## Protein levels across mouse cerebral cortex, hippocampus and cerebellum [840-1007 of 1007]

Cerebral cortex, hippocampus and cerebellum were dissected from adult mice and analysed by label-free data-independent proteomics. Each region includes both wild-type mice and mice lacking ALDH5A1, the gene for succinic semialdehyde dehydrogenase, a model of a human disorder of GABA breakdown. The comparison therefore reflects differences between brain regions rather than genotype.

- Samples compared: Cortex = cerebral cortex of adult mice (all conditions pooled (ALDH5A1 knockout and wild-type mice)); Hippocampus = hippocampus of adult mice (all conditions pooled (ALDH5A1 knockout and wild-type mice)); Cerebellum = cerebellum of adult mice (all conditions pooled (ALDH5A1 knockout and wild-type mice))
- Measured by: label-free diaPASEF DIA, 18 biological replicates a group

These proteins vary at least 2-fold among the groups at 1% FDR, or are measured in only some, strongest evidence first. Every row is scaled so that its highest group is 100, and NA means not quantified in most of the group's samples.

- Znf830 – Zinc finger protein 830; Cortex = 45, Hippocampus = 66, Cerebellum = 100
- Cdc73 – Parafibromin; Cortex = 49, Hippocampus = 52, Cerebellum = 100
- Ugt8 – 2-hydroxyacylsphingosine 1-beta-galactosyltransferase; Cortex = 48, Hippocampus = 69, Cerebellum = 100
- Dusp15 – Dual specificity protein phosphatase 15; Cortex = 65, Hippocampus = 47, Cerebellum = 100
- Aaas – Aladin; Cortex = 46, Hippocampus = 64, Cerebellum = 100
- Cdc42se2 – CDC42 small effector protein 2; Cortex = 68, Hippocampus = 100, Cerebellum = 49
- Tlcd4 – TLC domain-containing protein 4; Cortex = 57, Hippocampus = 47, Cerebellum = 100
- Msh6 – DNA mismatch repair protein Msh6; Cortex = 48, Hippocampus = 62, Cerebellum = 100
- Usf2 – Upstream stimulatory factor 2; Cortex = 49, Hippocampus = NA, Cerebellum = 100
- Ccdc134 – Coiled-coil domain-containing protein 134; Cortex = 49, Hippocampus = 65, Cerebellum = 100
- Slc4a1 – Band 3 anion transport protein; Cortex = 60, Hippocampus = 44, Cerebellum = 100
- Pde10a – cAMP and cAMP-inhibited cGMP 3',5'-cyclic phosphodiesterase 10A; Cortex = 58, Hippocampus = 100, Cerebellum = 48
- Tbc1d8b – TBC1 domain family member 8B; Cortex = 35, Hippocampus = 100, Cerebellum = NA
- Nelfcd – Negative elongation factor D; Cortex = 41, Hippocampus = 100, Cerebellum = 68
- Tbpl1 – TATA box-binding protein-like 1; Cortex = 39, Hippocampus = NA, Cerebellum = 100
- Cers2 – Ceramide synthase 2; Cortex = 42, Hippocampus = 72, Cerebellum = 100
- Stag2 – Cohesin subunit SA-2; Cortex = 41, Hippocampus = 55, Cerebellum = 100
- Bod1l – Biorientation of chromosomes in cell division protein 1-like 1; Cortex = 24, Hippocampus = NA, Cerebellum = 100
- Tuba4a – Tubulin alpha-4A chain; Cortex = 100, Hippocampus = 75, Cerebellum = 39
- Pkd2 – Polycystin-2; Cortex = 22, Hippocampus = 98, Cerebellum = 100
- Epha7 – Ephrin type-A receptor 7; Cortex = 46, Hippocampus = 100, Cerebellum = NA
- Ndn – Necdin; Cortex = 50, Hippocampus = NA, Cerebellum = 100
- Sema6d – Semaphorin-6D; Cortex = 47, Hippocampus = 93, Cerebellum = 100
- Strip2 – Striatin-interacting proteins 2; Cortex = 49, Hippocampus = 67, Cerebellum = 100
- Bcar3 – Breast cancer anti-estrogen resistance protein 3 homolog; Cortex = 22, Hippocampus = 100, Cerebellum = NA
- Grik3 – Glutamate receptor ionotropic, kainate 3; Cortex = 100, Hippocampus = 42, Cerebellum = 61
- Txnl4a – Thioredoxin-like protein 4A; Cortex = 47, Hippocampus = 64, Cerebellum = 100
- H3-5/H3-3a – Histone H3.3C; Cortex = 60, Hippocampus = 41, Cerebellum = 100
- Lhfpl3 – Lipoma HMGIC fusion partner-like 3; Cortex = 47, Hippocampus = 39, Cerebellum = 100
- Slc7a1 – High affinity cationic amino acid transporter 1; Cortex = 100, Hippocampus = 52, Cerebellum = 45
- Slc8a3 – Sodium/calcium exchanger 3; Cortex = 38, Hippocampus = 100, Cerebellum = 77
- Tenm4 – Teneurin-4; Cortex = 80, Hippocampus = 100, Cerebellum = 46
- Col1a2 – Collagen alpha-2(I) chain; Cortex = 100, Hippocampus = 50, Cerebellum = 70
- Echdc2 – Enoyl-CoA hydratase domain-containing protein 2, mitochondrial; Cortex = 49, Hippocampus = 100, Cerebellum = NA
- Steep1 – STING ER exit protein; Cortex = 27, Hippocampus = NA, Cerebellum = 100
- Hsf1 – Heat shock factor protein 1; Cortex = 32, Hippocampus = NA, Cerebellum = 100
- Paf1 – RNA polymerase II-associated factor 1 homolog; Cortex = 53, Hippocampus = 49, Cerebellum = 100
- Syt13 – Synaptotagmin-13; Cortex = 84, Hippocampus = 100, Cerebellum = 50
- Vrk3 – Serine/threonine-protein kinase VRK3; Cortex = 49, Hippocampus = 72, Cerebellum = 100
- Lrrc24 – Leucine-rich repeat-containing protein 24; Cortex = 100, Hippocampus = 48, Cerebellum = NA
- Spta1 – Spectrin alpha chain, erythrocytic 1; Cortex = 45, Hippocampus = 46, Cerebellum = 100
- Prelp – Prolargin; Cortex = 100, Hippocampus = 81, Cerebellum = 42
- Sorcs1 – VPS10 domain-containing receptor SorCS1; Cortex = 100, Hippocampus = 45, Cerebellum = NA
- Xiap – E3 ubiquitin-protein ligase XIAP; Cortex = 30, Hippocampus = NA, Cerebellum = 100
- Krt18 – Keratin, type I cytoskeletal 18; Cortex = 33, Hippocampus = 100, Cerebellum = 60
- Lig3 – DNA ligase 3; Cortex = 49, Hippocampus = 49, Cerebellum = 100
- Mrpl38 – Large ribosomal subunit protein mL38; Cortex = 100, Hippocampus = 89, Cerebellum = 44
- Tubgcp6 – Gamma-tubulin complex component 6; Cortex = 48, Hippocampus = 46, Cerebellum = 100
- Virma – Protein virilizer homolog; Cortex = 49, Hippocampus = 54, Cerebellum = 100
- Brat1 – Integrator complex assembly factor BRAT1; Cortex = 38, Hippocampus = 75, Cerebellum = 100
- Nifk – MKI67 FHA domain-interacting nucleolar phosphoprotein; Cortex = 46, Hippocampus = 69, Cerebellum = 100
- Coil – Coilin; Cortex = 37, Hippocampus = NA, Cerebellum = 100
- Dnal4 – Dynein axonemal light chain 4; Cortex = 47, Hippocampus = 100, Cerebellum = NA
- Pggt1b – Geranylgeranyl transferase type-1 subunit beta; Cortex = 33, Hippocampus = NA, Cerebellum = 100
- Rexo2 – Oligoribonuclease, mitochondrial; Cortex = 100, Hippocampus = 72, Cerebellum = 45
- Apoa2 – Apolipoprotein A-II; Cortex = 53, Hippocampus = 48, Cerebellum = 100
- Mug1 – Murinoglobulin-1; Cortex = 34, Hippocampus = 50, Cerebellum = 100
- Phip – PH-interacting protein; Cortex = 36, Hippocampus = NA, Cerebellum = 100
- Slc38a2 – Sodium-coupled neutral amino acid symporter 2; Cortex = 62, Hippocampus = 49, Cerebellum = 100
- Galnt17 – Polypeptide N-acetylgalactosaminyltransferase 17; Cortex = 43, Hippocampus = 100, Cerebellum = 32
- Cntn4 – Contactin-4; Cortex = 100, Hippocampus = 65, Cerebellum = 47
- Mydgf – Myeloid-derived growth factor; Cortex = 48, Hippocampus = 72, Cerebellum = 100
- Arl6ip4 – ADP-ribosylation factor-like protein 6-interacting protein 4; Cortex = 48, Hippocampus = 63, Cerebellum = 100
- Anp32b – Acidic leucine-rich nuclear phosphoprotein 32 family member B; Cortex = 49, Hippocampus = 63, Cerebellum = 100
- Zgpat – Zinc finger CCCH-type with G patch domain-containing protein; Cortex = 78, Hippocampus = 43, Cerebellum = 100
- Serpina3n – Serine (or cysteine) peptidase inhibitor, clade A, member 3N; Cortex = 46, Hippocampus = 100, Cerebellum = 81
- Nipbl – Nipped-B-like protein; Cortex = 36, Hippocampus = NA, Cerebellum = 100
- Golim4 – Golgi integral membrane protein 4; Cortex = 44, Hippocampus = 63, Cerebellum = 100
- Neto2 – Neuropilin and tolloid-like protein 2; Cortex = 56, Hippocampus = 49, Cerebellum = 100
- Lifr – Leukemia inhibitory factor receptor; Cortex = 41, Hippocampus = 97, Cerebellum = 100
- Syt6 – Synaptotagmin-6; Cortex = 100, Hippocampus = 44, Cerebellum = 85
- Stard10 – START domain-containing protein 10; Cortex = 41, Hippocampus = NA, Cerebellum = 100
- Ppp1r3g – Protein phosphatase 1 regulatory subunit 3G; Cortex = 100, Hippocampus = 44, Cerebellum = NA
- Kat7 – Histone acetyltransferase KAT7; Cortex = 53, Hippocampus = 48, Cerebellum = 100
- Acta1 – Actin, alpha skeletal muscle; Cortex = 29, Hippocampus = 59, Cerebellum = 100
- Dlgap2 – Disks large-associated protein 2; Cortex = 100, Hippocampus = 80, Cerebellum = 35
- Usp6nl – USP6 N-terminal-like protein; Cortex = 49, Hippocampus = 43, Cerebellum = 100
- Cnot4 – CCR4-NOT transcription complex subunit 4; Cortex = 45, Hippocampus = 72, Cerebellum = 100
- S100a4 – Protein S100-A4; Cortex = 61, Hippocampus = 100, Cerebellum = 41
- Plxnd1 – Plexin-D1; Cortex = 100, Hippocampus = 61, Cerebellum = 38
- Tmem165 – Putative divalent cation/proton antiporter TMEM165; Cortex = 45, Hippocampus = 100, Cerebellum = 97
- Fam210b – Protein FAM210B, mitochondrial; Cortex = 47, Hippocampus = 100, Cerebellum = 76
- Fkbp5 – Peptidyl-prolyl cis-trans isomerase FKBP5; Cortex = 63, Hippocampus = 100, Cerebellum = 43
- Cdr2l – Cerebellar degeneration-related protein 2-like; Cortex = 46, Hippocampus = 59, Cerebellum = 100
- Rmdn2 – Regulator of microtubule dynamics protein 2; Cortex = 46, Hippocampus = 57, Cerebellum = 100
- Pon1 – Serum paraoxonase/arylesterase 1; Cortex = 45, Hippocampus = 62, Cerebellum = 100
- Slc13a5 – Na(+)/citrate cotransporter; Cortex = 43, Hippocampus = NA, Cerebellum = 100
- Clic6 – Chloride intracellular channel protein 6; Cortex = 27, Hippocampus = 100, Cerebellum = 54
- Tmem229a – Transmembrane protein 229A; Cortex = 48, Hippocampus = 57, Cerebellum = 100
- Tbc1d19 – TBC1 domain family, member 19; Cortex = 100, Hippocampus = 95, Cerebellum = 36
- Ganc – Neutral alpha-glucosidase C; Cortex = 37, Hippocampus = 79, Cerebellum = 100
- Gigyf1 – GRB10-interacting GYF protein 1; Cortex = 49, Hippocampus = 100, Cerebellum = NA
- Hrg – Histidine-rich glycoprotein; Cortex = 41, Hippocampus = NA, Cerebellum = 100
- E9Q3T0; Cortex = 48, Hippocampus = 33, Cerebellum = 100
- Rrm1 – Ribonucleoside-diphosphate reductase large subunit; Cortex = 48, Hippocampus = 63, Cerebellum = 100
- Mthfd2l – Bifunctional methylenetetrahydrofolate dehydrogenase/cyclohydrolase 2, mitochondrial; Cortex = 41, Hippocampus = 47, Cerebellum = 100
- Fetub – Fetuin-B; Cortex = 51, Hippocampus = 48, Cerebellum = 100
- Pkp2 – Plakophilin-2; Cortex = 41, Hippocampus = 100, Cerebellum = NA
- Snx19 – Sorting nexin-19; Cortex = 45, Hippocampus = 100, Cerebellum = NA
- Enpp1 – Ectonucleotide pyrophosphatase/phosphodiesterase family member 1; Cortex = 37, Hippocampus = 43, Cerebellum = 100
- Dock10 – Dedicator of cytokinesis protein 10; Cortex = 49, Hippocampus = 100, Cerebellum = 59
- Rpa3 – Replication protein A 14 kDa subunit; Cortex = 38, Hippocampus = 54, Cerebellum = 100
- Gstt2 – Glutathione S-transferase theta-2; Cortex = 39, Hippocampus = NA, Cerebellum = 100
- Sntb1 – Beta-1-syntrophin; Cortex = 79, Hippocampus = 100, Cerebellum = 47
- Q922M7 – Ashwin; Cortex = 46, Hippocampus = NA, Cerebellum = 100
- Bptf – Bromodomain PHD finger transcription factor; Cortex = 30, Hippocampus = NA, Cerebellum = 100
- Nwd1 – NACHT domain- and WD repeat-containing protein 1; Cortex = 45, Hippocampus = 58, Cerebellum = 100
- Clec2l – C-type lectin domain family 2 member L; Cortex = 47, Hippocampus = 40, Cerebellum = 100
- Clasrp – CLK4-associating serine/arginine rich protein; Cortex = 49, Hippocampus = NA, Cerebellum = 100
- Mtmr10 – Myotubularin-related protein 10; Cortex = 47, Hippocampus = 100, Cerebellum = NA
- Tlnrd1 – Talin rod domain-containing protein 1; Cortex = 33, Hippocampus = NA, Cerebellum = 100
- Desi1 – Desumoylating isopeptidase 1; Cortex = 36, Hippocampus = 40, Cerebellum = 100
- Pold1 – DNA polymerase delta catalytic subunit; Cortex = 42, Hippocampus = NA, Cerebellum = 100
- Ccnl1 – Cyclin-L1; Cortex = 50, Hippocampus = NA, Cerebellum = 100
- Tmem47 – Transmembrane protein 47; Cortex = 45, Hippocampus = 100, Cerebellum = NA
- Shprh – E3 ubiquitin-protein ligase SHPRH; Cortex = 52, Hippocampus = 46, Cerebellum = 100
- Fnbp4 – Formin-binding protein 4; Cortex = 34, Hippocampus = NA, Cerebellum = 100
- Doc2a – Double C2-like domain-containing protein alpha; Cortex = 100, Hippocampus = 56, Cerebellum = 44
- Rcan3 – Calcipressin-3; Cortex = 44, Hippocampus = NA, Cerebellum = 100
- Nbeal1 – Neurobeachin like 1; Cortex = 47, Hippocampus = 74, Cerebellum = 100
- Syne2 – Nesprin-2; Cortex = 49, Hippocampus = NA, Cerebellum = 100
- Pdcl – Phosducin-like protein; Cortex = 48, Hippocampus = 67, Cerebellum = 100
- Aqp1 – Aquaporin-1; Cortex = 44, Hippocampus = 100, Cerebellum = 73
- Nwd2 – NACHT and WD repeat domain-containing protein 2; Cortex = 96, Hippocampus = 100, Cerebellum = 46
- Col6a1 – Collagen alpha-1(VI) chain; Cortex = 63, Hippocampus = 47, Cerebellum = 100
- Wdr45b – WD repeat domain phosphoinositide-interacting protein 3; Cortex = 63, Hippocampus = 49, Cerebellum = 100
- Kat5 – Histone acetyltransferase KAT5; Cortex = 35, Hippocampus = NA, Cerebellum = 100
- Max – Protein max; Cortex = 49, Hippocampus = 79, Cerebellum = 100
- Rlig1 – RNA ligase 1; Cortex = 43, Hippocampus = 100, Cerebellum = NA
- Tmem198 – Transmembrane protein 198; Cortex = 38, Hippocampus = 100, Cerebellum = 100
- Mcm3ap – Germinal-center associated nuclear protein; Cortex = 39, Hippocampus = 80, Cerebellum = 100
- Pf4 – Platelet factor 4; Cortex = 82, Hippocampus = 41, Cerebellum = 100
- Satb1 – DNA-binding protein SATB1; Cortex = 100, Hippocampus = 56, Cerebellum = NA
- Pold2 – DNA polymerase delta subunit 2; Cortex = 41, Hippocampus = NA, Cerebellum = 100
- Nudt17 – m7GpppN-mRNA hydrolase NUDT17; Cortex = 46, Hippocampus = 100, Cerebellum = NA
- Taf10 – Transcription initiation factor TFIID subunit 10; Cortex = 42, Hippocampus = 64, Cerebellum = 100
- Mdga1 – MAM domain-containing glycosylphosphatidylinositol anchor protein 1; Cortex = 70, Hippocampus = 100, Cerebellum = 50
- Klhdc2 – Kelch domain-containing protein 2; Cortex = 44, Hippocampus = 68, Cerebellum = 100
- Tf – Serotransferrin; Cortex = 48, Hippocampus = 68, Cerebellum = 100
- Trabd – TraB domain-containing protein; Cortex = 49, Hippocampus = 72, Cerebellum = 100
- Aff4 – AF4/FMR2 family member 4; Cortex = 48, Hippocampus = 100, Cerebellum = NA
- Znf629 – Zinc finger protein 629; Cortex = 44, Hippocampus = NA, Cerebellum = 100
- Pcmtd2 – Protein-L-isoaspartate O-methyltransferase domain-containing protein 2; Cortex = 46, Hippocampus = 100, Cerebellum = 51
- Hgh1 – Protein HGH1 homolog; Cortex = 67, Hippocampus = 50, Cerebellum = 100
- G6pc3 – Glucose-6-phosphatase 3; Cortex = 47, Hippocampus = 70, Cerebellum = 100
- Morc3 – MORC family CW-type zinc finger protein 3; Cortex = 39, Hippocampus = 51, Cerebellum = 100
- Ints8 – Integrator complex subunit 8; Cortex = 43, Hippocampus = 67, Cerebellum = 100
- B3galt6 – Beta-1,3-galactosyltransferase 6; Cortex = 48, Hippocampus = 100, Cerebellum = NA
- Alkbh5 – RNA demethylase ALKBH5; Cortex = 43, Hippocampus = 41, Cerebellum = 100
- Casp6 – Caspase-6; Cortex = 47, Hippocampus = 93, Cerebellum = 100
- Gjc2 – Gap junction gamma-2 protein; Cortex = 44, Hippocampus = 95, Cerebellum = 100
- Slc1a6 – Excitatory amino acid transporter 4; Cortex = 51, Hippocampus = 49, Cerebellum = 100
- Zmym2 – Zinc finger MYM-type protein 2; Cortex = 47, Hippocampus = NA, Cerebellum = 100
- Znf280c – Zinc finger protein 280C; Cortex = 43, Hippocampus = 49, Cerebellum = 100
- Gnl3l – Guanine nucleotide-binding protein-like 3-like protein; Cortex = 43, Hippocampus = 52, Cerebellum = 100
- Tmem126a – Transmembrane protein 126A; Cortex = 100, Hippocampus = 49, Cerebellum = 68
- Olfm2 – Noelin-2; Cortex = 100, Hippocampus = 60, Cerebellum = NA
- Snrpe – Small nuclear ribonucleoprotein E; Cortex = 49, Hippocampus = 65, Cerebellum = 100
- Setdb1 – Histone-lysine N-methyltransferase SETDB1; Cortex = 46, Hippocampus = 100, Cerebellum = NA
- Dnajc9 – DnaJ homolog subfamily C member 9; Cortex = 46, Hippocampus = NA, Cerebellum = 100
- Eif2s3y – Eukaryotic translation initiation factor 2 subunit 3, Y-linked; Cortex = 46, Hippocampus = 57, Cerebellum = 100
- Slc25a33 – Solute carrier family 25 member 33; Cortex = 46, Hippocampus = 100, Cerebellum = 60
- Nlk – Serine/threonine-protein kinase NLK; Cortex = 48, Hippocampus = NA, Cerebellum = 100
- C1ql3 – Complement C1q-like protein 3; Cortex = 38, Hippocampus = 100, Cerebellum = NA
- Chrm1 – Muscarinic acetylcholine receptor M1; Cortex = 100, Hippocampus = 74, Cerebellum = NA
- Ppp1r17 – Protein phosphatase 1 regulatory subunit 17; Cortex = NA, Hippocampus = NA, Cerebellum = 100
- Zic2 – Zinc finger protein ZIC 2; Cortex = NA, Hippocampus = NA, Cerebellum = 100
- Bscl2 – Seipin; Cortex = 100, Hippocampus = NA, Cerebellum = NA